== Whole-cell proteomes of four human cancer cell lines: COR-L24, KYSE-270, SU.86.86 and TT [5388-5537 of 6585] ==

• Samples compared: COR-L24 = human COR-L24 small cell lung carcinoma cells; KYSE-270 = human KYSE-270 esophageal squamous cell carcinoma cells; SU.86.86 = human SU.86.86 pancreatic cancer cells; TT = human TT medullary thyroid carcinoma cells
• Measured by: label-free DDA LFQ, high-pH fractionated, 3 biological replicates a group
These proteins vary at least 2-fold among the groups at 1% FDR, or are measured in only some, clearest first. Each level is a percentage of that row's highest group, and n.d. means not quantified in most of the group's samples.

ARB2A (Cotranscriptional regulator ARB2A): COR-L24 = 61, KYSE-270 = 61, SU.86.86 = 23, TT = 100; ZHX3 (Zinc fingers and homeoboxes protein 3): COR-L24 = 100, KYSE-270 = 76, SU.86.86 = 31, TT = 92; RPLP1 (Large ribosomal subunit protein P1): COR-L24 = 91, KYSE-270 = 100, SU.86.86 = 48, TT = 27; MRPL45 (Large ribosomal subunit protein mL45): COR-L24 = 42, KYSE-270 = 100, SU.86.86 = 93, TT = 65; RNASEH1 (Ribonuclease H1): COR-L24 = 37, KYSE-270 = 49, SU.86.86 = 100, TT = 34; RNF10 (E3 ubiquitin-protein ligase RNF10): COR-L24 = 100, KYSE-270 = 30, SU.86.86 = 57, TT = 58; ADGRG2 (Adhesion G-protein coupled receptor G2): COR-L24 = n.d., KYSE-270 = 36, SU.86.86 = n.d., TT = 100; RPL13A (Large ribosomal subunit protein uL13): COR-L24 = 42, KYSE-270 = 70, SU.86.86 = 100, TT = 62; HSPA6 (Heat shock 70 kDa protein 6): COR-L24 = 42, KYSE-270 = 55, SU.86.86 = 59, TT = 100; ASAP1 (Arf-GAP with SH3 domain, ANK repeat and PH domain-containing protein 1): COR-L24 = 100, KYSE-270 = 36, SU.86.86 = 43, TT = 57; TYW5 (tRNA wybutosine-synthesizing protein 5): COR-L24 = 100, KYSE-270 = n.d., SU.86.86 = 32, TT = 31; TSR3 (18S rRNA aminocarboxypropyltransferase): COR-L24 = n.d., KYSE-270 = 31, SU.86.86 = 60, TT = 100; SMIM7 (Small integral membrane protein 7): COR-L24 = 100, KYSE-270 = 30, SU.86.86 = 60, TT = 71; LIN7C (Protein lin-7 homolog C): COR-L24 = 47, KYSE-270 = 92, SU.86.86 = 61, TT = 100; PIGO (GPI ethanolamine phosphate transferase 3, catalytic subunit): COR-L24 = 44, KYSE-270 = 100, SU.86.86 = 42, TT = 51; RAD17 (Cell cycle checkpoint protein RAD17): COR-L24 = 79, KYSE-270 = 23, SU.86.86 = 100, TT = 100; FEZ2 (Fasciculation and elongation protein zeta-2): COR-L24 = 100, KYSE-270 = n.d., SU.86.86 = 21, TT = n.d.; PXN (Paxillin): COR-L24 = 60, KYSE-270 = 74, SU.86.86 = 100, TT = 42; PRSS8 (Prostasin): COR-L24 = 39, KYSE-270 = 34, SU.86.86 = 100, TT = n.d.; MKRN2 (E3 ubiquitin-protein ligase makorin-2): COR-L24 = 26, KYSE-270 = 100, SU.86.86 = 69, TT = 54; GABPB2 (GA-binding protein subunit beta-2): COR-L24 = 100, KYSE-270 = 57, SU.86.86 = 53, TT = 24.
LRWD1 (Leucine-rich repeat and WD repeat-containing protein 1): COR-L24 = 98, KYSE-270 = 97, SU.86.86 = 100, TT = 50; ARIH1 (E3 ubiquitin-protein ligase ARIH1): COR-L24 = 100, KYSE-270 = 44, SU.86.86 = 57, TT = 94; DGCR2 (Integral membrane protein DGCR2/IDD): COR-L24 = 100, KYSE-270 = n.d., SU.86.86 = 24, TT = 28; RPP30 (Ribonuclease P protein subunit p30): COR-L24 = 93, KYSE-270 = 100, SU.86.86 = 85, TT = 45; CSTF2 (Cleavage stimulation factor subunit 2): COR-L24 = 62, KYSE-270 = 100, SU.86.86 = 83, TT = 44; BRI3 (Membrane protein BRI3): COR-L24 = 100, KYSE-270 = n.d., SU.86.86 = 28, TT = n.d.; PLPP6 (Polyisoprenoid diphosphate/phosphate phosphohydrolase PLPP6): COR-L24 = 23, KYSE-270 = 100, SU.86.86 = n.d., TT = 92; METTL13 (eEF1A lysine and N-terminal methyltransferase): COR-L24 = 76, KYSE-270 = 89, SU.86.86 = 42, TT = 100; EIF2AK4 (eIF-2-alpha kinase GCN2): COR-L24 = 42, KYSE-270 = 38, SU.86.86 = 100, TT = 47; MRPL4 (Large ribosomal subunit protein uL4m): COR-L24 = 45, KYSE-270 = 100, SU.86.86 = 91, TT = 69; TCN2 (Transcobalamin-2): COR-L24 = 62, KYSE-270 = n.d., SU.86.86 = 28, TT = 100; SLC41A3 (Solute carrier family 41 member 3): COR-L24 = 100, KYSE-270 = 38, SU.86.86 = 51, TT = 52; EMC4 (ER membrane protein complex subunit 4): COR-L24 = 35, KYSE-270 = 55, SU.86.86 = 100, TT = n.d.; DPAGT1 (UDP-N-acetylglucosamine--dolichyl-phosphate N-acetylglucosaminephosphotransferase): COR-L24 = 69, KYSE-270 = 29, SU.86.86 = 90, TT = 100; SPAG5 (Sperm-associated antigen 5): COR-L24 = 100, KYSE-270 = 38, SU.86.86 = 51, TT = 33; MGAT4B (Alpha-1,3-mannosyl-glycoprotein 4-beta-N-acetylglucosaminyltransferase B): COR-L24 = 42, KYSE-270 = 54, SU.86.86 = 100, TT = 19; PAAF1 (Proteasomal ATPase-associated factor 1): COR-L24 = 100, KYSE-270 = 88, SU.86.86 = 36, TT = 80; SBDS (Ribosome maturation protein SBDS): COR-L24 = 81, KYSE-270 = 49, SU.86.86 = 100, TT = 90; RPL11 (Large ribosomal subunit protein uL5): COR-L24 = 45, KYSE-270 = 78, SU.86.86 = 100, TT = 61; AP1S1 (AP-1 complex subunit sigma-1A): COR-L24 = 61, KYSE-270 = 39, SU.86.86 = 53, TT = 100; TIMM9 (Mitochondrial import inner membrane translocase subunit Tim9): COR-L24 = 48, KYSE-270 = 100, SU.86.86 = 98, TT = 99.
BTN3A3 (Butyrophilin subfamily 3 member A3): COR-L24 = n.d., KYSE-270 = 100, SU.86.86 = 26, TT = n.d.; RALY (RNA-binding protein Raly): COR-L24 = 100, KYSE-270 = 49, SU.86.86 = 83, TT = 83; LIG3 (DNA ligase 3): COR-L24 = 100, KYSE-270 = 61, SU.86.86 = 50, TT = 63; SMAD5 (Mothers against decapentaplegic homolog 5): COR-L24 = 100, KYSE-270 = 69, SU.86.86 = 38, TT = 49; RDH14 (Retinol dehydrogenase 14): COR-L24 = 100, KYSE-270 = 45, SU.86.86 = 69, TT = 57; OGT (UDP-N-acetylglucosamine--peptide N-acetylglucosaminyltransferase 110 kDa subunit): COR-L24 = 95, KYSE-270 = 100, SU.86.86 = 47, TT = 91; PAPOLA (Poly(A) polymerase alpha): COR-L24 = 100, KYSE-270 = 51, SU.86.86 = 77, TT = 47; PTPN9 (Tyrosine-protein phosphatase non-receptor type 9): COR-L24 = 55, KYSE-270 = 44, SU.86.86 = 97, TT = 100; PRMT3 (Protein arginine N-methyltransferase 3): COR-L24 = 71, KYSE-270 = 100, SU.86.86 = 96, TT = 43; NDUFS2 (NADH dehydrogenase [ubiquinone] iron-sulfur protein 2, mitochondrial): COR-L24 = 44, KYSE-270 = 73, SU.86.86 = 63, TT = 100; SRPK1 (SRSF protein kinase 1): COR-L24 = 49, KYSE-270 = 63, SU.86.86 = 100, TT = 55; DLG5 (Disks large homolog 5): COR-L24 = 27, KYSE-270 = 69, SU.86.86 = 100, TT = 24; TFB1M (Dimethyladenosine transferase 1, mitochondrial): COR-L24 = 46, KYSE-270 = 40, SU.86.86 = 100, TT = 50; HERPUD1 (Homocysteine-responsive endoplasmic reticulum-resident ubiquitin-like domain member 1 protein): COR-L24 = n.d., KYSE-270 = 23, SU.86.86 = 100, TT = 84; DNAJC25 (DnaJ homolog subfamily C member 25): COR-L24 = n.d., KYSE-270 = 100, SU.86.86 = 41, TT = 50; NOS1AP (Carboxyl-terminal PDZ ligand of neuronal nitric oxide synthase protein): COR-L24 = 100, KYSE-270 = 72, SU.86.86 = 24, TT = 79; DPM1 (Dolichol-phosphate mannosyltransferase subunit 1): COR-L24 = 45, KYSE-270 = 100, SU.86.86 = 46, TT = 66; CISD1 (CDGSH iron-sulfur domain-containing protein 1): COR-L24 = 45, KYSE-270 = 100, SU.86.86 = 53, TT = 94; PPIG (Peptidyl-prolyl cis-trans isomerase G): COR-L24 = 43, KYSE-270 = 70, SU.86.86 = 100, TT = 45; PIK3R1 (Phosphatidylinositol 3-kinase regulatory subunit alpha): COR-L24 = 70, KYSE-270 = 100, SU.86.86 = 39, TT = 85; GDPGP1 (GDP-D-glucose phosphorylase 1): COR-L24 = 100, KYSE-270 = 44, SU.86.86 = 21, TT = 82.
POLR2D (DNA-directed RNA polymerase II subunit RPB4): COR-L24 = 74, KYSE-270 = 100, SU.86.86 = 47, TT = 42; PCGF6 (Polycomb group RING finger protein 6): COR-L24 = 79, KYSE-270 = 100, SU.86.86 = 72, TT = 23; RBM15 (RNA-binding protein 15): COR-L24 = 50, KYSE-270 = 100, SU.86.86 = 77, TT = 50; HNRNPA0 (Heterogeneous nuclear ribonucleoprotein A0): COR-L24 = 100, KYSE-270 = 59, SU.86.86 = 70, TT = 39; DNAJC30 (DnaJ homolog subfamily C member 30, mitochondrial): COR-L24 = n.d., KYSE-270 = 35, SU.86.86 = 32, TT = 100; UCKL1 (Uridine-cytidine kinase-like 1): COR-L24 = 97, KYSE-270 = 100, SU.86.86 = 37, TT = 82; PSMB3 (Proteasome subunit beta type-3): COR-L24 = 100, KYSE-270 = 41, SU.86.86 = 55, TT = 74; STAU1 (Double-stranded RNA-binding protein Staufen homolog 1): COR-L24 = 63, KYSE-270 = 52, SU.86.86 = 100, TT = 47; SMIM1 (Small integral membrane protein 1): COR-L24 = n.d., KYSE-270 = 36, SU.86.86 = n.d., TT = 100; PYCR3 (Pyrroline-5-carboxylate reductase 3): COR-L24 = 49, KYSE-270 = 70, SU.86.86 = 43, TT = 100; NCAPH (Condensin complex subunit 2): COR-L24 = 88, KYSE-270 = 100, SU.86.86 = 60, TT = 44; U2SURP (U2 snRNP-associated SURP motif-containing protein): COR-L24 = 64, KYSE-270 = 100, SU.86.86 = 70, TT = 44; ANKH (Mineralization regulator ANKH): COR-L24 = 92, KYSE-270 = 41, SU.86.86 = n.d., TT = 100; MSL2 (E3 ubiquitin-protein ligase MSL2): COR-L24 = 74, KYSE-270 = 100, SU.86.86 = 54, TT = 38; RFX5 (DNA-binding protein RFX5): COR-L24 = 70, KYSE-270 = 65, SU.86.86 = 42, TT = 100; COCH (Cochlin): COR-L24 = 100, KYSE-270 = 47, SU.86.86 = 37, TT = n.d.; NUDCD2 (NudC domain-containing protein 2): COR-L24 = 65, KYSE-270 = 42, SU.86.86 = 40, TT = 100; MITD1 (MIT domain-containing protein 1): COR-L24 = 54, KYSE-270 = 59, SU.86.86 = 100, TT = 23; STX17 (Syntaxin-17): COR-L24 = 40, KYSE-270 = 100, SU.86.86 = 83, TT = 44; EIF4E (Eukaryotic translation initiation factor 4E): COR-L24 = 55, KYSE-270 = 48, SU.86.86 = 100, TT = 99; MRPS6 (Small ribosomal subunit protein bS6m): COR-L24 = 37, KYSE-270 = 100, SU.86.86 = 56, TT = 61.
MICOS10 (MICOS complex subunit MIC10): COR-L24 = 22, KYSE-270 = 32, SU.86.86 = 23, TT = 100; TARBP2 (RISC-loading complex subunit TARBP2): COR-L24 = 38, KYSE-270 = 50, SU.86.86 = 58, TT = 100; ENY2 (Transcription and mRNA export factor ENY2): COR-L24 = 100, KYSE-270 = 60, SU.86.86 = 48, TT = 56; MRPL23 (Large ribosomal subunit protein uL23m): COR-L24 = 42, KYSE-270 = 100, SU.86.86 = 70, TT = 96; RAB5A (Ras-related protein Rab-5A): COR-L24 = 100, KYSE-270 = 44, SU.86.86 = 83, TT = 64; PALS1 (Protein PALS1): COR-L24 = 83, KYSE-270 = 100, SU.86.86 = 87, TT = 40; ANP32E (Acidic leucine-rich nuclear phosphoprotein 32 family member E): COR-L24 = 100, KYSE-270 = 36, SU.86.86 = 76, TT = 77; ZBTB20 (Zinc finger and BTB domain-containing protein 20): COR-L24 = n.d., KYSE-270 = n.d., SU.86.86 = 25, TT = 100; CYP7B1 (Cytochrome P450 7B1): COR-L24 = 100, KYSE-270 = 53, SU.86.86 = 36, TT = 79; CSNK1E (Casein kinase I isoform epsilon): COR-L24 = 100, KYSE-270 = n.d., SU.86.86 = 82, TT = 36; TRIP13 (Pachytene checkpoint protein 2 homolog): COR-L24 = 100, KYSE-270 = 97, SU.86.86 = 57, TT = 47; SLC12A6 (Solute carrier family 12 member 6): COR-L24 = 100, KYSE-270 = 42, SU.86.86 = 59, TT = 48; CNPY2 (Protein canopy homolog 2): COR-L24 = 55, KYSE-270 = 48, SU.86.86 = 76, TT = 100; CENPO (Centromere protein O): COR-L24 = 100, KYSE-270 = 46, SU.86.86 = 35, TT = n.d.; RBM7 (RNA-binding protein 7): COR-L24 = 51, KYSE-270 = 100, SU.86.86 = 67, TT = 42; CYHR1 (Cysteine and histidine-rich protein 1): COR-L24 = 90, KYSE-270 = 100, SU.86.86 = 44, TT = 30; ATM (Serine-protein kinase ATM): COR-L24 = 97, KYSE-270 = 81, SU.86.86 = 100, TT = 47; STARD7 (StAR-related lipid transfer protein 7, mitochondrial): COR-L24 = 38, KYSE-270 = 48, SU.86.86 = 52, TT = 100; GMCL1/GMCL2 (Germ cell-less protein-like 1): COR-L24 = 100, KYSE-270 = 26, SU.86.86 = 40, TT = 88; ISY1 (Pre-mRNA-splicing factor ISY1 homolog): COR-L24 = 48, KYSE-270 = 100, SU.86.86 = 66, TT = 51; UQCRH (Cytochrome b-c1 complex subunit 6, mitochondrial): COR-L24 = 31, KYSE-270 = 100, SU.86.86 = 49, TT = 72.
NAP1L5 (Nucleosome assembly protein 1-like 5): COR-L24 = 53, KYSE-270 = 28, SU.86.86 = n.d., TT = 100; DUS2 (tRNA-dihydrouridine(20) synthase [NAD(P)+]-like): COR-L24 = 38, KYSE-270 = 100, SU.86.86 = 77, TT = 50; FIS1 (Mitochondrial fission 1 protein): COR-L24 = 49, KYSE-270 = 25, SU.86.86 = 40, TT = 100; CRTC2 (CREB-regulated transcription coactivator 2): COR-L24 = 92, KYSE-270 = 25, SU.86.86 = n.d., TT = 100; MAPK7 (Mitogen-activated protein kinase 7): COR-L24 = 100, KYSE-270 = n.d., SU.86.86 = n.d., TT = 33; H4C1 (Histone H4): COR-L24 = 77, KYSE-270 = 100, SU.86.86 = 66, TT = 46; DDO (D-aspartate oxidase): COR-L24 = n.d., KYSE-270 = n.d., SU.86.86 = 36, TT = 100; PRPF31 (U4/U6 small nuclear ribonucleoprotein Prp31): COR-L24 = 48, KYSE-270 = 100, SU.86.86 = 64, TT = 72; MED4 (Mediator of RNA polymerase II transcription subunit 4): COR-L24 = 43, KYSE-270 = 100, SU.86.86 = 77, TT = 48; MTRES1 (Mitochondrial transcription rescue factor 1): COR-L24 = 30, KYSE-270 = 22, SU.86.86 = 43, TT = 100; GTPBP10 (GTP-binding protein 10): COR-L24 = 41, KYSE-270 = 81, SU.86.86 = 100, TT = 94; STK24 (Serine/threonine-protein kinase 24): COR-L24 = 50, KYSE-270 = 60, SU.86.86 = 82, TT = 100; DHRS4 (Dehydrogenase/reductase SDR family member 4): COR-L24 = 40, KYSE-270 = 38, SU.86.86 = 40, TT = 100; RPS16 (Small ribosomal subunit protein uS9): COR-L24 = 47, KYSE-270 = 55, SU.86.86 = 100, TT = 62; CHAF1B (Chromatin assembly factor 1 subunit B): COR-L24 = 73, KYSE-270 = 100, SU.86.86 = 90, TT = 41; DSTN (Destrin): COR-L24 = 100, KYSE-270 = 72, SU.86.86 = 46, TT = 86; XDH (Xanthine dehydrogenase/oxidase): COR-L24 = n.d., KYSE-270 = 26, SU.86.86 = 100, TT = n.d.; PRKCI (Protein kinase C iota type): COR-L24 = 98, KYSE-270 = 81, SU.86.86 = 100, TT = 38; TSSC4 (U5 small nuclear ribonucleoprotein TSSC4): COR-L24 = 64, KYSE-270 = 55, SU.86.86 = 100, TT = 34; CAPZA1 (F-actin-capping protein subunit alpha-1): COR-L24 = 53, KYSE-270 = 100, SU.86.86 = 94, TT = 40; TMEM120A (Transmembrane protein 120A): COR-L24 = 65, KYSE-270 = 30, SU.86.86 = 40, TT = 100.
RHBDD1 (Rhomboid-related protein 4): COR-L24 = 100, KYSE-270 = 25, SU.86.86 = 73, TT = 82; M6PR (Cation-dependent mannose-6-phosphate receptor): COR-L24 = 57, KYSE-270 = 44, SU.86.86 = 100, TT = 73; RPL38 (Large ribosomal subunit protein eL38): COR-L24 = 41, KYSE-270 = 53, SU.86.86 = 100, TT = 38; NDUFA4 (Cytochrome c oxidase subunit NDUFA4): COR-L24 = 42, KYSE-270 = 82, SU.86.86 = 63, TT = 100; BCCIP (BRCA2 and CDKN1A-interacting protein): COR-L24 = 55, KYSE-270 = 100, SU.86.86 = 99, TT = 47; PRKCH (Protein kinase C eta type): COR-L24 = 22, KYSE-270 = 100, SU.86.86 = 49, TT = n.d.; RXYLT1 (Ribitol-5-phosphate xylosyltransferase 1): COR-L24 = 100, KYSE-270 = 87, SU.86.86 = n.d., TT = 22; TOMM34 (Mitochondrial import receptor subunit TOM34): COR-L24 = 89, KYSE-270 = 99, SU.86.86 = 100, TT = 48; TEAD1 (Transcriptional enhancer factor TEF-1): COR-L24 = 62, KYSE-270 = 45, SU.86.86 = 100, TT = 49; HNRNPF (Heterogeneous nuclear ribonucleoprotein F): COR-L24 = 63, KYSE-270 = 100, SU.86.86 = 71, TT = 50; DBR1 (Lariat debranching enzyme): COR-L24 = 95, KYSE-270 = 100, SU.86.86 = 62, TT = 45; TMEM209 (Transmembrane protein 209): COR-L24 = 47, KYSE-270 = 100, SU.86.86 = 96, TT = 75; RAB17 (Ras-related protein Rab-17): COR-L24 = n.d., KYSE-270 = n.d., SU.86.86 = 34, TT = 100; PCDHGA5 (Protocadherin gamma-A5): COR-L24 = 100, KYSE-270 = n.d., SU.86.86 = n.d., TT = 27; RIPOR1 (Rho family-interacting cell polarization regulator 1): COR-L24 = 49, KYSE-270 = 37, SU.86.86 = 100, TT = 43; RYBP (RING1 and YY1-binding protein): COR-L24 = 73, KYSE-270 = 33, SU.86.86 = 100, TT = 64; ACP1 (Low molecular weight phosphotyrosine protein phosphatase): COR-L24 = 100, KYSE-270 = 61, SU.86.86 = 46, TT = 91; NMNAT3 (Nicotinamide/nicotinic acid mononucleotide adenylyltransferase 3): COR-L24 = 100, KYSE-270 = 45, SU.86.86 = n.d., TT = n.d.; DDX49 (Probable ATP-dependent RNA helicase DDX49): COR-L24 = 42, KYSE-270 = 100, SU.86.86 = 73, TT = 60; KCTD3 (BTB/POZ domain-containing protein KCTD3): COR-L24 = 70, KYSE-270 = 25, SU.86.86 = 100, TT = 25; LIPA (Lysosomal acid lipase/cholesteryl ester hydrolase): COR-L24 = 100, KYSE-270 = 37, SU.86.86 = 76, TT = 65.
INTS3 (Integrator complex subunit 3): COR-L24 = 48, KYSE-270 = 100, SU.86.86 = 88, TT = 69; FSCN1 (Fascin): COR-L24 = 55, KYSE-270 = 100, SU.86.86 = 48, TT = n.d.; DXO (Decapping and exoribonuclease protein): COR-L24 = 100, KYSE-270 = n.d., SU.86.86 = 23, TT = 64.